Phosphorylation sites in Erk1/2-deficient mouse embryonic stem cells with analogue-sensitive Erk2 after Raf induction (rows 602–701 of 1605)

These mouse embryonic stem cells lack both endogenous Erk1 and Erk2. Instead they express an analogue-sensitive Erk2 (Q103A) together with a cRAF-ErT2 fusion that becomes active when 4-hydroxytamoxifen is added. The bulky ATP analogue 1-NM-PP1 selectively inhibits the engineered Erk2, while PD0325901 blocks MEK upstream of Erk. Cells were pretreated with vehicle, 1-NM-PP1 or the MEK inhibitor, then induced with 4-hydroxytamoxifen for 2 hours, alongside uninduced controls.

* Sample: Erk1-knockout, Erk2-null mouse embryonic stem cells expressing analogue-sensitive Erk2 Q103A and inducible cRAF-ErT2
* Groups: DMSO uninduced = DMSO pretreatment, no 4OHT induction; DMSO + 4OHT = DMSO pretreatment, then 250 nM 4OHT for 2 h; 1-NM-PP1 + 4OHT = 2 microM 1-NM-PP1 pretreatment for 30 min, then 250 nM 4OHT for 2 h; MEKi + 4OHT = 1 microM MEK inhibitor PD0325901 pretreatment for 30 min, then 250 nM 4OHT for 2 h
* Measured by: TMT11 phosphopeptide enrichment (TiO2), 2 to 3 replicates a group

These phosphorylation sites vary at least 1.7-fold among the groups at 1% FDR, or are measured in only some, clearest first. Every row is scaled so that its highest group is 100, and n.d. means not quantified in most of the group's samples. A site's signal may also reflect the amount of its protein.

* Ptpn21 S658 [Q62136] [DMSO uninduced = 43, DMSO + 4OHT = 100, 1-NM-PP1 + 4OHT = 70, MEKi + 4OHT = 31]
* Tomm22 S15 [Q9CPQ3] [DMSO uninduced = 38, DMSO + 4OHT = 100, 1-NM-PP1 + 4OHT = 40, MEKi + 4OHT = 42]
* Rilpl1 S7 [Q9JJC6] [DMSO uninduced = 44, DMSO + 4OHT = 100, 1-NM-PP1 + 4OHT = 61, MEKi + 4OHT = 44]
* Mapk6 S683 and/or S687 [Q61532] [DMSO uninduced = 39, DMSO + 4OHT = 38, 1-NM-PP1 + 4OHT = 71, MEKi + 4OHT = 100]
* Tfcp2l1 S146 [Q3UNW5] [DMSO uninduced = 34, DMSO + 4OHT = 100, 1-NM-PP1 + 4OHT = 42, MEKi + 4OHT = 36]
* Rab3ip S218 [Q68EF0] [DMSO uninduced = 45, DMSO + 4OHT = 100, 1-NM-PP1 + 4OHT = 48, MEKi + 4OHT = 42]
* Smtnl2 S213 [Q8CI12] [DMSO uninduced = 88, DMSO + 4OHT = 41, 1-NM-PP1 + 4OHT = 81, MEKi + 4OHT = 100]
* LARP1 T785 [Q6PKG0] [DMSO uninduced = 55, DMSO + 4OHT = 100, 1-NM-PP1 + 4OHT = 50, MEKi + 4OHT = 43]
* Arhgap39 S123 [P59281] [DMSO uninduced = 100, DMSO + 4OHT = 43, 1-NM-PP1 + 4OHT = 47, MEKi + 4OHT = 27]
* Dab2ip S978 [Q3UHC7] [DMSO uninduced = 100, DMSO + 4OHT = 34, 1-NM-PP1 + 4OHT = 86, MEKi + 4OHT = 82]
* Ncbp1 S7 [Q3UYV9] [DMSO uninduced = 33, DMSO + 4OHT = 100, 1-NM-PP1 + 4OHT = 29, MEKi + 4OHT = 27]
* RPL37 S96 [P61927] [DMSO uninduced = 90, DMSO + 4OHT = 100, 1-NM-PP1 + 4OHT = 43, MEKi + 4OHT = 25]
* Brd2 T6 [Q7JJ13] [DMSO uninduced = 23, DMSO + 4OHT = 28, 1-NM-PP1 + 4OHT = 53, MEKi + 4OHT = 100]
* Golga5 S150 [Q9QYE6] [DMSO uninduced = 43, DMSO + 4OHT = 100, 1-NM-PP1 + 4OHT = 54, MEKi + 4OHT = 48]
* Ppig S742 [A2AR02] [DMSO uninduced = 100, DMSO + 4OHT = 72, 1-NM-PP1 + 4OHT = 42, MEKi + 4OHT = 33]
* Carmil1 S1294 [Q6EDY6] [DMSO uninduced = 56, DMSO + 4OHT = 100, 1-NM-PP1 + 4OHT = 66, MEKi + 4OHT = 42]
* Mta1 S522 [Q8K4B0] [DMSO uninduced = 46, DMSO + 4OHT = 100, 1-NM-PP1 + 4OHT = 45, MEKi + 4OHT = 43]
* Srrm2 S1543 [Q8BTI8] [DMSO uninduced = 100, DMSO + 4OHT = 26, 1-NM-PP1 + 4OHT = 44, MEKi + 4OHT = 35]
* Tmem245 S327 [B1AZA5] [DMSO uninduced = 43, DMSO + 4OHT = 100, 1-NM-PP1 + 4OHT = 52, MEKi + 4OHT = 35]
* Rcc2 S48 [Q8BK67] [DMSO uninduced = 94, DMSO + 4OHT = 41, 1-NM-PP1 + 4OHT = 76, MEKi + 4OHT = 100]
* ATRX S84 [P46100] [DMSO uninduced = 33, DMSO + 4OHT = 100, 1-NM-PP1 + 4OHT = 49, MEKi + 4OHT = 40]
* Numa1 T1976 [E9Q7G0] [DMSO uninduced = 60, DMSO + 4OHT = 100, 1-NM-PP1 + 4OHT = 65, MEKi + 4OHT = 37]
* Mdc1 S1170 and/or S1176 [Q5PSV9] [DMSO uninduced = 48, DMSO + 4OHT = 100, 1-NM-PP1 + 4OHT = 57, MEKi + 4OHT = 38]
* Znf106 S657 [O88466] [DMSO uninduced = 29, DMSO + 4OHT = 35, 1-NM-PP1 + 4OHT = 35, MEKi + 4OHT = 100]
* RPS6KA3 S715 [P51812] [DMSO uninduced = 50, DMSO + 4OHT = 100, 1-NM-PP1 + 4OHT = 95, MEKi + 4OHT = 44]
* Dync1i2 T154 [O88487] [DMSO uninduced = 41, DMSO + 4OHT = 100, 1-NM-PP1 + 4OHT = 48, MEKi + 4OHT = 38]
* Ahdc1 S630 [Q6PAL7] [DMSO uninduced = 100, DMSO + 4OHT = 55, 1-NM-PP1 + 4OHT = 42, MEKi + 4OHT = 30]
* Srrm2 S1869 [Q8BTI8] [DMSO uninduced = 100, DMSO + 4OHT = 81, 1-NM-PP1 + 4OHT = 62, MEKi + 4OHT = 27]
* Top2a S1419 [Q01320] [DMSO uninduced = 60, DMSO + 4OHT = 100, 1-NM-PP1 + 4OHT = 38, MEKi + 4OHT = 30]
* Fgd1 S815 [P52734] [DMSO uninduced = 40, DMSO + 4OHT = 87, 1-NM-PP1 + 4OHT = 91, MEKi + 4OHT = 100]
* Rpl29 S138 [P47915] [DMSO uninduced = 100, DMSO + 4OHT = 51, 1-NM-PP1 + 4OHT = 41, MEKi + 4OHT = 50]
* PTGES3 S5 [Q15185] [DMSO uninduced = 37, DMSO + 4OHT = 100, 1-NM-PP1 + 4OHT = 37, MEKi + 4OHT = 37]
* Itsn1 S623 [Q9Z0R4] [DMSO uninduced = 100, DMSO + 4OHT = 35, 1-NM-PP1 + 4OHT = 54, MEKi + 4OHT = 45]
* Tnfrsf21 S541 [Q9EPU5] [DMSO uninduced = 29, DMSO + 4OHT = 100, 1-NM-PP1 + 4OHT = 69, MEKi + 4OHT = 34]
* Zc3hc1 T351 [Q80YV2] [DMSO uninduced = 48, DMSO + 4OHT = 100, 1-NM-PP1 + 4OHT = 47, MEKi + 4OHT = 28]
* Ncoa7 S92 [Q6DFV7] [DMSO uninduced = 29, DMSO + 4OHT = 68, 1-NM-PP1 + 4OHT = 68, MEKi + 4OHT = 100]
* Dlgap4 S973 [B1AZP2] [DMSO uninduced = 35, DMSO + 4OHT = 100, 1-NM-PP1 + 4OHT = 66, MEKi + 4OHT = 58]
* Hirip3 S451 [Q8BLH7] [DMSO uninduced = 49, DMSO + 4OHT = 26, 1-NM-PP1 + 4OHT = 46, MEKi + 4OHT = 100]
* Nucks1 S73 [Q80XU3] [DMSO uninduced = 100, DMSO + 4OHT = 72, 1-NM-PP1 + 4OHT = 41, MEKi + 4OHT = 25]
* Tnrc6c S568 [Q3UHC0] [DMSO uninduced = 51, DMSO + 4OHT = 100, 1-NM-PP1 + 4OHT = 55, MEKi + 4OHT = 35]
* Cdc25a S284 [P48964] [DMSO uninduced = 71, DMSO + 4OHT = 41, 1-NM-PP1 + 4OHT = 73, MEKi + 4OHT = 100]
* Ddx20 S501 [Q9JJY4] [DMSO uninduced = 55, DMSO + 4OHT = 100, 1-NM-PP1 + 4OHT = 48, MEKi + 4OHT = 35]
* Gpsm1 S490 [Q6IR34] [DMSO uninduced = 56, DMSO + 4OHT = 100, 1-NM-PP1 + 4OHT = 54, MEKi + 4OHT = 37]
* Cdv3 S63 [Q4VAA2] [DMSO uninduced = 100, DMSO + 4OHT = 47, 1-NM-PP1 + 4OHT = 42, MEKi + 4OHT = 29]
* Kiaa1328 S474 [Q6NZK5] [DMSO uninduced = 100, DMSO + 4OHT = 55, 1-NM-PP1 + 4OHT = 31, MEKi + 4OHT = 25]
* Ep300 S12 [B2RWS6] [DMSO uninduced = 44, DMSO + 4OHT = 100, 1-NM-PP1 + 4OHT = 55, MEKi + 4OHT = 46]
* Cotl1 S141 [Q9CQI6] [DMSO uninduced = 100, DMSO + 4OHT = 72, 1-NM-PP1 + 4OHT = 45, MEKi + 4OHT = 25]
* Ttc14 S622 [Q9CSP9] [DMSO uninduced = 79, DMSO + 4OHT = 100, 1-NM-PP1 + 4OHT = 49, MEKi + 4OHT = 31]
* Ess2 T389 [O70279] [DMSO uninduced = 29, DMSO + 4OHT = 25, 1-NM-PP1 + 4OHT = 32, MEKi + 4OHT = 100]
* Rps6ka1 S369 [P18653] [DMSO uninduced = 31, DMSO + 4OHT = 100, 1-NM-PP1 + 4OHT = 39, MEKi + 4OHT = 31]
* Ccnb1 S53 [P24860] [DMSO uninduced = 34, DMSO + 4OHT = 100, 1-NM-PP1 + 4OHT = 88, MEKi + 4OHT = 82]
* Hdgfl2 S454 [Q3UMU9] [DMSO uninduced = 70, DMSO + 4OHT = 100, 1-NM-PP1 + 4OHT = 60, MEKi + 4OHT = 38]
* L1td1 S96 [Q587J6] [DMSO uninduced = 29, DMSO + 4OHT = 27, 1-NM-PP1 + 4OHT = 40, MEKi + 4OHT = 100]
* Ubxn2b S56 [Q0KL01] [DMSO uninduced = 66, DMSO + 4OHT = 100, 1-NM-PP1 + 4OHT = 57, MEKi + 4OHT = 39]
* PSMA5 S56 [P28066] [DMSO uninduced = 42, DMSO + 4OHT = 100, 1-NM-PP1 + 4OHT = 49, MEKi + 4OHT = 48]
* Arid3b S309 [Q9Z1N7] [DMSO uninduced = 33, DMSO + 4OHT = 100, 1-NM-PP1 + 4OHT = 63, MEKi + 4OHT = 63]
* Arfgef2 S1024 [A2A5R2] [DMSO uninduced = 100, DMSO + 4OHT = 89, 1-NM-PP1 + 4OHT = 57, MEKi + 4OHT = 31]
* Map1b T340 [P14873] [DMSO uninduced = 33, DMSO + 4OHT = 100, 1-NM-PP1 + 4OHT = 38, MEKi + 4OHT = 27]
* Srrm2 S472 [Q8BTI8] [DMSO uninduced = 100, DMSO + 4OHT = 80, 1-NM-PP1 + 4OHT = 68, MEKi + 4OHT = 26]
* Zcchc8 S426 [Q9CYA6] [DMSO uninduced = 100, DMSO + 4OHT = 57, 1-NM-PP1 + 4OHT = 45, MEKi + 4OHT = 33]
* Nasp S712 [Q99MD9] [DMSO uninduced = 100, DMSO + 4OHT = 69, 1-NM-PP1 + 4OHT = 47, MEKi + 4OHT = 32]
* Rab11fip5 S640 [Q8R361] [DMSO uninduced = 42, DMSO + 4OHT = 100, 1-NM-PP1 + 4OHT = 56, MEKi + 4OHT = 54]
* Hyls1 S307 [Q9CXX0] [DMSO uninduced = 41, DMSO + 4OHT = 100, 1-NM-PP1 + 4OHT = 45, MEKi + 4OHT = 46]
* Bub1 S447 [O08901] [DMSO uninduced = 34, DMSO + 4OHT = 100, 1-NM-PP1 + 4OHT = 38, MEKi + 4OHT = 55]
* EPB41L1 S546 [Q9H4G0] [DMSO uninduced = 45, DMSO + 4OHT = 100, 1-NM-PP1 + 4OHT = 47, MEKi + 4OHT = 42]
* Mrtfb S225 [P59759] [DMSO uninduced = 32, DMSO + 4OHT = 100, 1-NM-PP1 + 4OHT = 46, MEKi + 4OHT = 42]
* Sf3b2 S329 [Q3UJB0] [DMSO uninduced = 56, DMSO + 4OHT = 100, 1-NM-PP1 + 4OHT = 33, MEKi + 4OHT = 26]
* SRSF10 S106 [O75494] [DMSO uninduced = 100, DMSO + 4OHT = 60, 1-NM-PP1 + 4OHT = 50, MEKi + 4OHT = 37]
* S1pr2 S332 [P52592] [DMSO uninduced = 100, DMSO + 4OHT = 63, 1-NM-PP1 + 4OHT = 50, MEKi + 4OHT = 34]
* Zfp37 S590 [P17141] [DMSO uninduced = 100, DMSO + 4OHT = 72, 1-NM-PP1 + 4OHT = 42, MEKi + 4OHT = 26]
* Dnajc6 T590 [Q80TZ3] [DMSO uninduced = 53, DMSO + 4OHT = 100, 1-NM-PP1 + 4OHT = 51, MEKi + 4OHT = 41]
* Mtcl1 T611 [Q3UHU5] [DMSO uninduced = 56, DMSO + 4OHT = 100, 1-NM-PP1 + 4OHT = 67, MEKi + 4OHT = 41]
* Rbm12b2/Rbm12b1 S681 [Q66JV4] [DMSO uninduced = 27, DMSO + 4OHT = 38, 1-NM-PP1 + 4OHT = 53, MEKi + 4OHT = 100]
* Mdm1 S539 [Q9D067] [DMSO uninduced = 40, DMSO + 4OHT = 99, 1-NM-PP1 + 4OHT = 96, MEKi + 4OHT = 100]
* Pkn2 S582 [Q8BWW9] [DMSO uninduced = 48, DMSO + 4OHT = 100, 1-NM-PP1 + 4OHT = 57, MEKi + 4OHT = 39]
* Mtcl1 T613 [Q3UHU5] [DMSO uninduced = 57, DMSO + 4OHT = 100, 1-NM-PP1 + 4OHT = 67, MEKi + 4OHT = 41]
* Talpid3 S333 [E9PV87] [DMSO uninduced = 41, DMSO + 4OHT = 100, 1-NM-PP1 + 4OHT = 54, MEKi + 4OHT = 41]
* Zmym2 S112 [Q9CU65] [DMSO uninduced = 46, DMSO + 4OHT = 100, 1-NM-PP1 + 4OHT = 57, MEKi + 4OHT = 34]
* Camsap3 S362 [Q80VC9] [DMSO uninduced = 33, DMSO + 4OHT = 100, 1-NM-PP1 + 4OHT = 44, MEKi + 4OHT = 42]
* Arid4b S666 [A2CG63] [DMSO uninduced = 61, DMSO + 4OHT = 100, 1-NM-PP1 + 4OHT = 44, MEKi + 4OHT = 32]
* Prkd3/Prkd1 S395 [Q8K1Y2] [DMSO uninduced = 47, DMSO + 4OHT = 100, 1-NM-PP1 + 4OHT = 47, MEKi + 4OHT = 40]
* Mex3a S462 [G3UYU0] [DMSO uninduced = 67, DMSO + 4OHT = 100, 1-NM-PP1 + 4OHT = 53, MEKi + 4OHT = 34]
* Arhgap35 S591 [Q91YM2] [DMSO uninduced = 35, DMSO + 4OHT = 100, 1-NM-PP1 + 4OHT = 48, MEKi + 4OHT = 28]
* Srrm2 S794 [Q8BTI8] [DMSO uninduced = 100, DMSO + 4OHT = 84, 1-NM-PP1 + 4OHT = 56, MEKi + 4OHT = 33]
* Plekha7 S605 [Q3UIL6] [DMSO uninduced = 34, DMSO + 4OHT = 27, 1-NM-PP1 + 4OHT = 52, MEKi + 4OHT = 100]
* Srrm2 T474 [Q8BTI8] [DMSO uninduced = 100, DMSO + 4OHT = 80, 1-NM-PP1 + 4OHT = 69, MEKi + 4OHT = 27]
* Peak1 S569 [Q69Z38] [DMSO uninduced = 55, DMSO + 4OHT = 100, 1-NM-PP1 + 4OHT = 54, MEKi + 4OHT = 35]
* Afdn S181 [Q9QZQ1] [DMSO uninduced = 100, DMSO + 4OHT = 67, 1-NM-PP1 + 4OHT = 59, MEKi + 4OHT = 26]
* Tasor T657 [Q69ZR9] [DMSO uninduced = 48, DMSO + 4OHT = 100, 1-NM-PP1 + 4OHT = 32, MEKi + 4OHT = 27]
* Srrm2 S182 [Q8BTI8] [DMSO uninduced = 100, DMSO + 4OHT = 82, 1-NM-PP1 + 4OHT = 58, MEKi + 4OHT = 37]
* Bltp1 S3653 [A2AAE1] [DMSO uninduced = 49, DMSO + 4OHT = 100, 1-NM-PP1 + 4OHT = 55, MEKi + 4OHT = 32]
* Kmt2a S1233 [P55200] [DMSO uninduced = 46, DMSO + 4OHT = 100, 1-NM-PP1 + 4OHT = 48, MEKi + 4OHT = 50]
* Helz S1785 [Q6DFV5] [DMSO uninduced = 42, DMSO + 4OHT = 100, 1-NM-PP1 + 4OHT = 63, MEKi + 4OHT = 38]
* Epha2 S571 [Q03145] [DMSO uninduced = 100, DMSO + 4OHT = 76, 1-NM-PP1 + 4OHT = 53, MEKi + 4OHT = 32]
* Srpk2 T485 [O54781] [DMSO uninduced = 47, DMSO + 4OHT = 100, 1-NM-PP1 + 4OHT = 68, MEKi + 4OHT = 50]
* Hdgfl2 S450 [Q3UMU9] [DMSO uninduced = 67, DMSO + 4OHT = 100, 1-NM-PP1 + 4OHT = 60, MEKi + 4OHT = 37]
* Piezo1 S1385 [E2JF22] [DMSO uninduced = 48, DMSO + 4OHT = 100, 1-NM-PP1 + 4OHT = 61, MEKi + 4OHT = 35]
* Rtkn2 S564 [Q14B46] [DMSO uninduced = 33, DMSO + 4OHT = 100, 1-NM-PP1 + 4OHT = 44, MEKi + 4OHT = 34]
* SRSF4 S78 [Q08170] [DMSO uninduced = 100, DMSO + 4OHT = 46, 1-NM-PP1 + 4OHT = 34, MEKi + 4OHT = 27]
* Gnl3l S538 [Q6PGG6] [DMSO uninduced = 38, DMSO + 4OHT = 83, 1-NM-PP1 + 4OHT = 88, MEKi + 4OHT = 100]